# Whole-worm proteome of day-5 adult C. elegans expressing human wild-type or D76N β2-microglobulin, compared with the parental strain

β2-microglobulin is the light chain of the MHC class I complex. It forms amyloid in people on long-term dialysis, where the wild-type protein builds up in plasma, and in a hereditary form caused by the D76N variant. Transgenic nematodes were built on a temperature-sensitive smg-1 nonsense-mediated decay mutant, so human β2-microglobulin expression is switched on by raising the temperature to 25°C from the L1 stage. The wild-type strain makes more β2-microglobulin than the D76N strain, and whole adults from both were compared with the non-transgenic parental strain at day 5 of adulthood.

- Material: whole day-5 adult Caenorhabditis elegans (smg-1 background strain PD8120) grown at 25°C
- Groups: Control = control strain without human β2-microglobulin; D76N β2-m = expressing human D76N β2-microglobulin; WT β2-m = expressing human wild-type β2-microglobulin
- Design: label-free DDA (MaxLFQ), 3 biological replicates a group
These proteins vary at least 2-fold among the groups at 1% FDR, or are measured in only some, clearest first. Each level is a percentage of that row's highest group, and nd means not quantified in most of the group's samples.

| Symbol | Protein id | Protein | Control | D76N β2-m | WT β2-m |
| --- | --- | --- | --- | --- | --- |
| gpx-2 | O62327 | Glutathione peroxidase 2 | 100 | 95 | 5 |
| ima-2 | P91276 | Importin subunit alpha-2 | 87 | 100 | 15 |
| hpo-18 | O16298 | ATP synthase subunit epsilon, mitochondrial | 100 | 15 | nd |
| ttr-51 | O62289 | Transthyretin-like family protein | 27 | 19 | 100 |
| ttr-5 | Q03575 | Transthyretin-like protein 5 | 59 | 17 | 100 |
| clec-1 | Q22966 | C-type lectin domain-containing protein | 77 | 100 | 15 |
| asp-13 | Q22972 | Peptidase A1 domain-containing protein | 100 | 57 | 17 |
| rplp-1 | P91913 | Large ribosomal subunit protein P1 | 100 | 100 | 16 |
| F33H2.3 | O62220 | Acidic leucine-rich nuclear phosphoprotein 32-related protein 1 | 22 | 100 | nd |
| ttr-2 | P34500 | Transthyretin-like protein 2 | 25 | 25 | 100 |
| asp-2 | Q86NE0 | Peptidase A1 domain-containing protein | 75 | 100 | 27 |
| cdr-4 | G5EDZ7 | CaDmium Responsive | 22 | 100 | 25 |
| yrs-2 | G5ED95 | Tyrosine--tRNA ligase | 46 | 100 | 21 |
| aco-2 | P34455 | Probable aconitate hydratase, mitochondrial | 100 | 29 | 49 |
| arl-8 | G5EDC6 | ADP-ribosylation factor-like protein 8B | 100 | 55 | 23 |
| ifb-2 | Q19286 | Intermediate filament protein ifb-2 | 100 | 25 | 24 |
| vit-5 | P06125 | Vitellogenin-5 | 77 | 31 | 100 |
| CELE_ZK813.3 | Q23604 | FIP (Fungus-Induced Protein) Related | 31 | 52 | 100 |
| adh-1 | Q17334 | Alcohol dehydrogenase 1 | 100 | 31 | 54 |
| CELE_F55B11.3 | O17893 | DUF19 domain-containing protein | 26 | 35 | 100 |
| pud-3 | G5EEV5 | 5C820 | 28 | 27 | 100 |
| cpr-9 | Q20950 | Peptidase C1A papain C-terminal domain-containing protein | 62 | 100 | 26 |
| deb-1 | P19826 | Vinculin | 100 | 27 | 44 |
| atic-1 | Q95QQ4 | Bifunctional purine biosynthesis protein ATIC | 100 | 58 | 25 |
| mbug-1 | G5EC22 | CUB-like domain-containing protein | 43 | 33 | 100 |
| vit-2 | P05690 | Vitellogenin-2 | 63 | 36 | 100 |
| perm-4 | O44144 | PERMeable eggshell | 37 | 33 | 100 |
| ech-7 | Q9NEZ8 | Probable enoyl-CoA hydratase, mitochondrial | 100 | 42 | 32 |
| acs-2 | O18693 | Medium-chain acyl-CoA ligase ACSF2, mitochondrial | 100 | 40 | 29 |
| sdha-2 | O44954 | Succinate dehydrogenase [ubiquinone] flavoprotein subunit, mitochondrial | 100 | 94 | 31 |
| hsp-16.48 | P02513 | Heat shock protein Hsp-16.48/Hsp-16.49 | 32 | 100 | 73 |
| dpy-18 | Q10576 | Prolyl 4-hydroxylase subunit alpha-1 | 100 | 72 | 32 |
| cth-1 | O45391 | cystathionine gamma-lyase | 100 | 32 | nd |
| ucr-1 | P98080 | Cytochrome b-c1 complex subunit 1, mitochondrial | 100 | 67 | 35 |
| hsp-16.1 | P34696 | Heat shock protein Hsp-16.1/Hsp-16.11 | 35 | 100 | 83 |
| unc-52 | Q06561 | Basement membrane proteoglycan | 100 | 67 | 36 |
| vit-1 | P55155 | Vitellogenin-1 | 100 | 41 | 88 |
| eef-1B.1 | P34460 | Probable elongation factor 1-beta/1-delta 1 | 100 | 79 | 33 |
| C39D10.7 | Q18529 | Chitin-binding type-2 domain-containing protein | 43 | 49 | 100 |
| unc-87 | P37806 | Protein unc-87 | 100 | 71 | 39 |
| acp-6 | Q9GUF2 | Histidine phosphatase family protein | 39 | 54 | 100 |
| rplp-2.2 | Q9U1X9 | Large ribosomal subunit protein P2 | 37 | 55 | 100 |
| CELE_E04F6.8 | Q19063 | Cuticle protein | 35 | 50 | 100 |
| aqp-7 | A0A6V7QYI0 | Aquaporin-9 | 100 | 65 | 39 |
| ndub-10 | Q93831 | NADH dehydrogenase [ubiquinone] 1 beta subcomplex subunit 10 | 100 | 75 | 35 |
| chch-3 | Q21551 | MICOS complex subunit MIC19 | 100 | 38 | 35 |
| lbp-2 | Q20224 | Fatty acid-binding protein homolog 2 | 40 | 59 | 100 |
| try-14 | Q9GPA1 | Peptidase S1 domain-containing protein | 45 | 52 | 100 |
| CELE_T21H3.1 | H2KZV5 | Fungal lipase-type domain-containing protein | 50 | 100 | 40 |
| msra-1 | O02089 | peptide-methionine (S)-S-oxide reductase | 36 | 38 | 100 |
| F08B12.4 | Q19191 | Uncharacterized protein F08B12.4 | 39 | 50 | 100 |
| asp-6 | O01530 | Aspartic protease 6 | 56 | 100 | 47 |
| cbd-1 | O45599 | Chitin-binding domain protein cbd-1 | 100 | 59 | 42 |
| cpl-1 | O45734 | Cathepsin L-like | 72 | 40 | 100 |
| CELE_F25E2.2 | G4SF79 | Abnormal cell migration protein 18-like fibronectin type I domain-containing protein | 40 | 60 | 100 |
| vit-6 | P18948 | Vitellogenin-6 | 51 | 45 | 100 |
| cpr-6 | P43510 | Cathepsin B-like cysteine proteinase 6 | 67 | 42 | 100 |
| stha-3 | Q9XWS6 | Conserved secreted protein | 57 | 42 | 100 |
| mlc-3 | P53014 | Myosin, essential light chain | 50 | 100 | 67 |
| cth-2 | P55216 | Putative cystathionine gamma-lyase 2 | 42 | 100 | 67 |
| marb-1 | Q20062 | Isochorismatase domain-containing protein 1 | 39 | 100 | 84 |
| hsp-17 | Q20660 | SHSP domain-containing protein | 43 | 100 | 59 |
| gst-7 | P91253 | Probable glutathione S-transferase 7 | 44 | 89 | 100 |
| tep-1 | Q7YTU0 | TEP1-F | 50 | 43 | 100 |
| vit-3 | Q9N4J2 | Vitellogenin-3 | 70 | 46 | 100 |
| dlat-1 | Q19749 | Dihydrolipoyllysine-residue acetyltransferase component of pyruvate dehydrogenase complex, mitochondrial | 100 | 95 | 45 |
| asp-5 | O01532 | Peptidase A1 domain-containing protein | 66 | 100 | 47 |
| d1054.10 | Q18943 | DUF1525 domain-containing protein | 49 | 50 | 100 |
| cht-3 | Q18143 | Chitinase-like protein C25A8.4 | 46 | 53 | 100 |
| vit-4 | P18947 | Vitellogenin-4 | 100 | 48 | 88 |
| CELE_T19B10.2 | Q22562 | DUF19 domain-containing protein | 58 | 47 | 100 |
| F37C4.5 | O44400 | Protein F37C4.5 | 48 | 65 | 100 |
| ndua-7 | O02267 | NADH dehydrogenase [ubiquinone] 1 alpha subcomplex subunit 7 | 100 | 56 | 49 |
| asp-4 | Q21966 | Aspartic protease 4 | 50 | 52 | 100 |

Glutathione peroxidase gpx-2 is much lower in the wild-type β2-microglobulin strain than in the other two, while glutathione S-transferase gst-7 is raised in both transgenic strains, fitting a shift in redox handling. Vitellogenins, the eggshell protein perm-4 and several transthyretin-like proteins peak in the wild-type strain; in whole worms these can reflect differences in egg and yolk content as well as stress. The transgenic lines are independently integrated strains, so some differences may come from strain background.